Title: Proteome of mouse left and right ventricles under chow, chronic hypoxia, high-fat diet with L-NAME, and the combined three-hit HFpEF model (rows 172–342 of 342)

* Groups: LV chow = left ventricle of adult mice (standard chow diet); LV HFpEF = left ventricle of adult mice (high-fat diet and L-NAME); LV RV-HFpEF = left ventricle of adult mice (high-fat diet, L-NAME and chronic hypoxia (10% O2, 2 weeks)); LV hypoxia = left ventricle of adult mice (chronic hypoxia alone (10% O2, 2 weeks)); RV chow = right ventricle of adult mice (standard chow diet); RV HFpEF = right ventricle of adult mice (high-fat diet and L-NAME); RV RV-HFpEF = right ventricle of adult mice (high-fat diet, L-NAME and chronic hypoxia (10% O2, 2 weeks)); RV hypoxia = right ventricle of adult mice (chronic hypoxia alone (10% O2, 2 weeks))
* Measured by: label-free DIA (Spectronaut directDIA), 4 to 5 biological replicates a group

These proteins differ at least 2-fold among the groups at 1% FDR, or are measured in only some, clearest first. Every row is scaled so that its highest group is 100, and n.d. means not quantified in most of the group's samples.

Symbol,Protein id,Protein name,LV chow,LV HFpEF,LV RV-HFpEF,LV hypoxia,RV chow,RV HFpEF,RV RV-HFpEF,RV hypoxia
Akt2,Q60823,RAC-beta serine/threonine-protein kinase,60,48,67,100,66,51,58,96
Fkbp15,Q6P9Q6,FK506-binding protein 15,58,59,72,66,34,79,100,92
Pfkp,Q9WUA3,"ATP-dependent 6-phosphofructokinase, platelet type",65,68,97,94,49,59,98,100
Ndufb3,Q9CQZ6,NADH dehydrogenase [ubiquinone] 1 beta subcomplex subunit 3,100,90,64,45,91,85,67,45
Hadh,Q61425,"Hydroxyacyl-coenzyme A dehydrogenase, mitochondrial",82,100,74,49,80,95,66,53
Ppp2r3d,A0A087WQA6,"MCG8010, isoform CRA_c",100,95,93,54,90,96,63,42
Trak2,G3UYW9,"Trafficking protein, kinesin binding 2",n.d.,n.d.,100,60,66,n.d.,n.d.,23
Ebp,P70245,"3-beta-hydroxysteroid-Delta(8),Delta(7)-isomerase",28,23,49,87,28,23,25,100
Cpm,Q80V42,Carboxypeptidase M,60,61,61,85,55,46,94,100
Hsd17b7,O88736,3-keto-steroid reductase/17-beta-hydroxysteroid dehydrogenase 7,28,38,52,56,58,51,80,100
Hmgn2,P09602,Non-histone chromosomal protein HMG-17,31,31,22,91,31,70,30,100
Rab6b,P61294,Ras-related protein Rab-6B,100,n.d.,45,31,59,84,91,45
Tmsb10,Q6ZWY8,Thymosin beta-10,36,39,51,81,32,51,71,100
Dab2,P98078,Disabled homolog 2,52,46,66,83,49,57,82,100
Ddrgk1,Q80WW9,DDRGK domain-containing protein 1,42,71,26,99,47,73,55,100
Steap3,Q8CI59,Metalloreductase STEAP3,50,44,54,94,51,53,71,100
Ppp1r14c,Q8R4S0,Protein phosphatase 1 regulatory subunit 14C,86,100,58,95,89,97,50,90
Tpm4,Q6IRU2,Tropomyosin alpha-4 chain,49,47,68,65,44,50,100,81
Coq7,P97478,"NADPH-dependent 3-demethoxyubiquinone 3-hydroxylase, mitochondrial",77,98,68,48,79,100,61,52
Mxra7,Q9CZH7,Matrix-remodeling-associated protein 7,49,58,79,95,46,48,80,100
Q9CRC3,Q9CRC3,UPF0235 protein C15orf40 homolog,73,57,50,100,60,69,45,95
Anp32e,P97822,Acidic leucine-rich nuclear phosphoprotein 32 family member E,58,39,78,100,73,51,76,77
Ntn1,O09118,Netrin-1,51,78,100,78,41,76,62,45
Syngr3,Q8R191,Synaptogyrin-3,46,36,24,29,83,100,44,42
Gca,Q8VC88,Grancalcin,100,68,64,46,88,67,63,64
Aox1,O54754,Aldehyde oxidase 1,51,96,100,61,43,85,83,69
Fn1,A0A087WR50,Fibronectin,43,48,72,48,36,49,100,49
Pym1,Q8CHP5,Partner of Y14 and mago,45,42,44,94,27,43,58,100
Pcnp,Q6P8I4,PEST proteolytic signal-containing nuclear protein,47,53,41,100,29,37,50,96
Sec61g,P60060,Protein transport protein Sec61 subunit gamma,32,31,40,73,24,63,62,100
Micos10,Q7TNS2,MICOS complex subunit Mic10,100,77,59,40,78,79,60,58
Mgp,P19788,Matrix Gla protein,27,36,50,100,31,36,56,76
Myl1,P05977,"Myosin light chain 1/3, skeletal muscle isoform",39,78,80,57,50,85,97,100
Acsm5,Q8BGA8,"Acyl-coenzyme A synthetase ACSM5, mitochondrial",41,53,50,41,69,100,71,71
Cfd,P03953,Complement factor D,59,31,49,100,59,37,61,74
Creg1,O88668,Protein CREG1,57,86,82,64,52,100,67,48
Pdia5,Q921X9,Protein disulfide-isomerase A5,64,44,96,91,62,70,90,100
Atp5mk,Q78IK2,"ATP synthase F(0) complex subunit k, mitochondrial",91,83,59,48,100,82,67,50
Ptpn6,P29351,Tyrosine-protein phosphatase non-receptor type 6,56,66,82,47,46,62,100,51
Fkbp10,Q61576,Peptidyl-prolyl cis-trans isomerase FKBP10,46,54,80,51,48,74,100,67
Hsdl2,Q2TPA8,Hydroxysteroid dehydrogenase-like protein 2,68,100,78,62,72,89,73,49
Isg15,Q64339,Ubiquitin-like protein ISG15,38,40,100,95,33,46,90,75
Efnb3,O35393,Ephrin-B3,55,94,80,37,70,100,75,47
Alox5,P48999,Polyunsaturated fatty acid 5-lipoxygenase,78,67,51,38,73,100,57,42
Arl8a,Q8VEH3,ADP-ribosylation factor-like protein 8A,70,69,100,35,70,57,67,35
Mttp,O08601,Microsomal triglyceride transfer protein large subunit,54,72,71,46,43,100,42,36
Calcrl,Q9R1W5,Calcitonin gene-related peptide type 1 receptor,n.d.,n.d.,n.d.,99,n.d.,n.d.,27,100
Ociad2,Q9D8W7,OCIA domain-containing protein 2,87,71,37,58,100,77,53,55
Crip1,P63254,Cysteine-rich protein 1,32,40,65,100,42,28,55,93
Scn7a,B1AYL1,Sodium channel protein type 7 subunit alpha,47,44,36,57,100,71,61,74
Metap1d,Q9CPW9,"Methionine aminopeptidase 1D, mitochondrial",66,46,44,90,79,55,57,100
Them4,Q3UUI3,Acyl-coenzyme A thioesterase THEM4,71,52,47,87,100,74,47,87
Ctdp1,Q7TSG2,RNA polymerase II subunit A C-terminal domain phosphatase,39,67,57,100,48,54,60,98
Ap1s1,P61967,AP-1 complex subunit sigma-1A,77,81,88,39,85,81,100,94
Art4,Q9CRA0,Ecto-ADP-ribosyltransferase 4,71,62,62,30,62,100,60,31
Ensa,P60840,Alpha-endosulfine,34,47,58,100,32,47,41,89
Hapln1,Q9QUP5,Hyaluronan and proteoglycan link protein 1,54,91,64,41,43,100,67,39
Cd163,Q2VLH6,Scavenger receptor cysteine-rich type 1 protein M130,48,43,48,66,63,59,81,100
Lipe,E9Q4M2,Hormone-sensitive lipase,46,86,100,60,55,96,65,46
Itgam,P05555,Integrin alpha-M,44,41,91,42,35,60,100,42
Phkg1,P07934,"Phosphorylase b kinase gamma catalytic chain, skeletal muscle/heart isoform",42,46,77,100,58,59,68,93
Ugp2,Q91ZJ5,UTP--glucose-1-phosphate uridylyltransferase,78,55,72,100,43,38,77,89
Smap,Q9R0P4,Small acidic protein,40,52,58,88,37,38,46,100
Cav1,P49817,Caveolin-1,54,45,55,91,62,49,51,100
C4b,P01029,Complement C4-B,39,63,100,51,39,65,86,45
Myh9,Q8VDD5,Myosin-9,51,51,79,62,50,56,100,79
Stmn1,P54227,Stathmin,56,44,62,77,50,50,88,100
Igfbp7,Q61581,Insulin-like growth factor-binding protein 7,51,54,86,67,43,48,100,79
Arhgdib,Q61599,Rho GDP-dissociation inhibitor 2,48,49,73,64,46,55,100,69
Cd99,Q8VCN6,CD99 antigen,55,58,48,100,69,76,56,90
Tomm20,Q9DCC8,Mitochondrial import receptor subunit TOM20 homolog,100,66,45,85,94,86,73,78
Twsg1,Q9EP52,Twisted gastrulation protein homolog 1,52,47,54,100,52,56,60,88
Poldip3,Q8BG81,Polymerase delta-interacting protein 3,41,53,49,83,32,67,58,100
Pon1,P52430,Serum paraoxonase/arylesterase 1,66,87,68,48,56,100,81,33
Kcnj11,Q61743,ATP-sensitive inward rectifier potassium channel 11,76,100,68,71,74,81,43,60
Cyb5b,Q9CQX2,Cytochrome b5 type B,100,98,52,38,92,94,80,51
Aldh1b1,Q9CZS1,"Aldehyde dehydrogenase X, mitochondrial",64,39,40,87,67,44,69,100
Cnn2,Q08093,Calponin-2,53,49,75,100,52,55,82,93
Cyp27a1,Q9DBG1,"Sterol 26-hydroxylase, mitochondrial",60,54,44,72,55,63,57,100
Carhsp1,Q9CR86,Calcium-regulated heat stable protein 1,61,58,90,96,53,48,100,97
Osgepl1,Q6PEB4,"tRNA N6-adenosine threonylcarbamoyltransferase, mitochondrial",74,58,45,100,97,50,41,89
Mpc1,P63030,Mitochondrial pyruvate carrier 1,100,58,61,33,68,75,47,34
Coq5,Q9CXI0,"2-methoxy-6-polyprenyl-1,4-benzoquinol methylase, mitochondrial",88,75,61,74,100,74,46,78
Sec61b,Q9CQS8,Protein transport protein Sec61 subunit beta,50,35,38,100,56,93,77,100
Mtco1,P00397,Cytochrome c oxidase subunit 1,100,71,57,46,85,79,53,55
Cbr2,P08074,Carbonyl reductase [NADPH] 2,62,47,46,81,73,59,67,100
Tstd3,Q9D0B5,Thiosulfate sulfurtransferase/rhodanese-like domain-containing protein 3,60,40,48,78,63,39,55,100
Mettl9,Q9EPL4,Protein-L-histidine N-pros-methyltransferase,85,96,88,60,70,100,71,48
Dstn,Q9R0P5,Destrin,68,69,87,49,74,78,100,66
Phf11,A6H5X4,PHD finger protein 11,41,n.d.,79,45,n.d.,37,100,64
Lsmem1,Q3UQS2,Leucine-rich single-pass membrane protein 1,70,61,47,97,100,75,52,79
Slc25a19,Q9DAM5,Mitochondrial thiamine pyrophosphate carrier,100,63,60,85,84,51,44,80
Hmga1,P17095,High mobility group protein HMG-I/HMG-Y,47,62,55,100,35,58,41,100
Osbpl2,Q8BX94,Oxysterol-binding protein-related protein 2,91,100,75,40,90,94,77,52
Sqstm1,Q64337,Sequestosome-1,59,56,90,100,47,52,60,84
Nucks1,Q80XU3,Nuclear ubiquitous casein and cyclin-dependent kinase substrate 1,64,70,100,37,34,52,81,54
Romo1,P60603,Reactive oxygen species modulator 1,100,96,41,96,72,52,57,97
Mettl15,Q9DCL4,12S rRNA N(4)-cytidine methyltransferase METTL15,63,66,58,100,72,49,54,99
Filip1l,Q6P6L0,Filamin A-interacting protein 1-like,57,57,82,87,47,55,82,100
Alox5ap,P30355,Arachidonate 5-lipoxygenase-activating protein,49,49,69,47,66,n.d.,100,67
Sdcbp,O08992,Syntenin-1,51,89,100,80,45,82,76,64
Higd1a,Q9JLR9,"HIG1 domain family member 1A, mitochondrial",86,81,59,100,84,73,48,89
Epb41l3,Q9WV92,Band 4.1-like protein 3,72,63,46,57,100,73,59,60
Rac2,Q05144,Ras-related C3 botulinum toxin substrate 2,35,40,100,56,35,48,83,67
Ifitm3,Q9CQW9,Interferon-induced transmembrane protein 3,36,60,79,100,55,58,80,96
Aox4,Q3TYQ9,Aldehyde oxidase 4,n.d.,100,n.d.,72,56,n.d.,n.d.,47
Derl1,Q99J56,Derlin-1,41,58,70,76,56,70,69,100
Coro1a,O89053,Coronin-1A,38,40,74,42,40,39,100,46
Aqp1,Q02013,Aquaporin-1,91,70,49,53,100,78,50,49
Ifit3,Q64345,Interferon-induced protein with tetratricopeptide repeats 3,41,67,94,73,51,53,100,89
Upf2,A2AT37,Regulator of nonsense transcripts 2,43,44,63,91,80,72,54,100
Cox20,Q9D7J4,"Cytochrome c oxidase assembly protein COX20, mitochondrial",64,45,43,100,60,55,49,69
Fuca2,Q99KR8,Plasma alpha-L-fucosidase,62,72,100,95,49,49,74,78
Ccz1,Q8C1Y8,Vacuolar fusion protein CCZ1 homolog,73,100,86,63,63,81,58,49
Nudt18,Q3U2V3,8-oxo-dGDP phosphatase NUDT18,100,81,75,50,43,68,83,40
Mto1,Q923Z3,"5-taurinomethyluridine-[tRNA] synthase subunit MTO1, mitochondrial",96,64,48,71,100,69,52,79
Uchl1,Q9R0P9,Ubiquitin carboxyl-terminal hydrolase isozyme L1,44,64,75,100,54,51,76,99
Tubb6,Q922F4,Tubulin beta-6 chain,49,59,75,62,52,48,100,79
Ptpn12,P35831,Tyrosine-protein phosphatase non-receptor type 12,n.d.,36,61,80,n.d.,50,100,81
Tfrc,Q62351,Transferrin receptor protein 1,50,53,68,45,51,54,100,62
Pcolce,Q61398,Procollagen C-endopeptidase enhancer 1,39,52,84,75,48,71,100,76
Slc2a1,P17809,"Solute carrier family 2, facilitated glucose transporter member 1",75,38,86,100,54,38,65,97
Casp7,P97864,Caspase-7,61,45,84,100,57,42,96,100
Prelid2,Q0VBB0,PRELI domain-containing protein 2,100,98,72,69,80,62,53,48
Mgll,O35678,Monoglyceride lipase,46,69,100,73,47,50,58,68
Arhgef15,Q5FWH6,Rho guanine nucleotide exchange factor 15,57,67,100,93,48,61,79,82
Mgst1,Q91VS7,Microsomal glutathione S-transferase 1,38,59,80,100,49,59,60,97
Man2a1,P27046,Alpha-mannosidase 2,56,45,85,55,70,59,100,74
Xirp2,Q4U4S6,Xin actin-binding repeat-containing protein 2,65,83,100,99,44,62,73,77
Fth1,P09528,Ferritin heavy chain,76,70,65,100,73,75,41,72
Emcn,Q9R0H2,Endomucin,43,39,59,100,60,50,57,89
G6pdx,Q00612,Glucose-6-phosphate 1-dehydrogenase X,44,42,61,54,45,40,100,49
Cybb,Q61093,NADPH oxidase 2,48,51,68,49,66,44,100,56
Gclm,O09172,Glutamate--cysteine ligase regulatory subunit,50,71,95,100,42,47,79,67
Apoe,P08226,Apolipoprotein E,54,78,75,59,47,100,80,49
Shmt1,P50431,"Serine hydroxymethyltransferase, cytosolic",100,95,72,66,85,84,46,59
Nherf1,P70441,Na(+)/H(+) exchange regulatory cofactor NHE-RF1,58,48,58,54,74,94,100,70
Tcf25,Q8R3L2,Ribosome quality control complex subunit TCF25,44,n.d.,58,100,65,n.d.,78,97
Ppl,Q9R269,Periplakin,53,50,46,64,100,99,78,71
Emilin2,Q8K482,EMILIN-2,67,47,60,73,98,63,85,100
Mpp2,Q9WV34,MAGUK p55 subfamily member 2,77,44,71,100,65,73,86,87
Idi1,P58044,Isopentenyl-diphosphate Delta-isomerase 1,85,54,58,48,100,67,46,53
Nup35,Q8R4R6,Nucleoporin NUP35,52,58,49,99,62,54,60,100
Gbp7,Q91Z40,Guanylate-binding protein 7,73,65,96,75,45,66,100,72
Ccser2,Q3UHI0,Serine-rich coiled-coil domain-containing protein 2,100,85,66,51,83,71,45,50
Prpsap2,Q8R574,Phosphoribosyl pyrophosphate synthase-associated protein 2,88,100,62,55,79,77,52,47
Mtnd5,P03921,NADH-ubiquinone oxidoreductase chain 5,100,76,53,45,80,62,49,49
Mtfmt,Q9D799,"Methionyl-tRNA formyltransferase, mitochondrial",100,72,56,66,78,89,50,51
Emilin1,Q99K41,EMILIN-1,43,49,59,72,52,56,100,74
Brk1,Q91VR8,Protein BRICK1,45,58,74,77,54,63,100,95
Diaph1,O08808,Protein diaphanous homolog 1,41,57,66,79,43,56,100,83
C9,P06683,Complement component C9,81,79,97,57,82,100,92,45
Yap1,P46938,Transcriptional coactivator YAP1,47,59,45,100,53,88,49,82
Hnmt,Q91VF2,Histamine N-methyltransferase,67,80,73,98,76,91,47,100
Pafah1b3,Q61205,Platelet-activating factor acetylhydrolase IB subunit alpha1,57,47,90,95,74,54,87,100
Ephb4,P54761,Ephrin type-B receptor 4,54,74,78,100,48,65,78,86
Gpc4,P51655,Glypican-4,49,84,70,65,96,96,100,85
Pdcd4,Q61823,Programmed cell death protein 4,n.d.,n.d.,85,47,81,68,100,58
Mrpl52,Q9D0Y8,Large ribosomal subunit protein mL52,72,63,48,73,99,71,90,100
Aldh1l1,Q8R0Y6,Cytosolic 10-formyltetrahydrofolate dehydrogenase,71,62,47,61,100,64,68,79
Fbln1,Q08879,Fibulin-1,45,52,80,100,83,77,96,91
Arf6,P62331,ADP-ribosylation factor 6,46,51,100,83,54,51,78,84
Psmb8,P28063,Proteasome subunit beta type-8,59,80,98,100,49,69,86,97
Hsd11b1,P50172,11-beta-hydroxysteroid dehydrogenase 1,88,57,70,77,100,59,49,72
Chpt1,Q8C025,Cholinephosphotransferase 1,51,74,74,100,58,60,49,97
Tfb2m,Q3TL26,"Dimethyladenosine transferase 2, mitochondrial",87,100,58,55,66,64,45,48
Trmt112,Q9DCG9,Multifunctional methyltransferase subunit TRM112-like protein,63,49,47,94,73,49,60,100
Alkbh3,Q8K1E6,Alpha-ketoglutarate-dependent dioxygenase alkB homolog 3,57,54,49,100,53,56,62,99
Apoo,Q9DCZ4,MICOS complex subunit Mic26,79,81,92,100,78,56,49,89
Cox7a2,P48771,"Cytochrome c oxidase subunit 7A2, mitochondrial",100,91,75,47,73,74,68,55
Rigi,Q6Q899,Antiviral innate immune response receptor RIG-I,58,57,88,75,50,64,100,78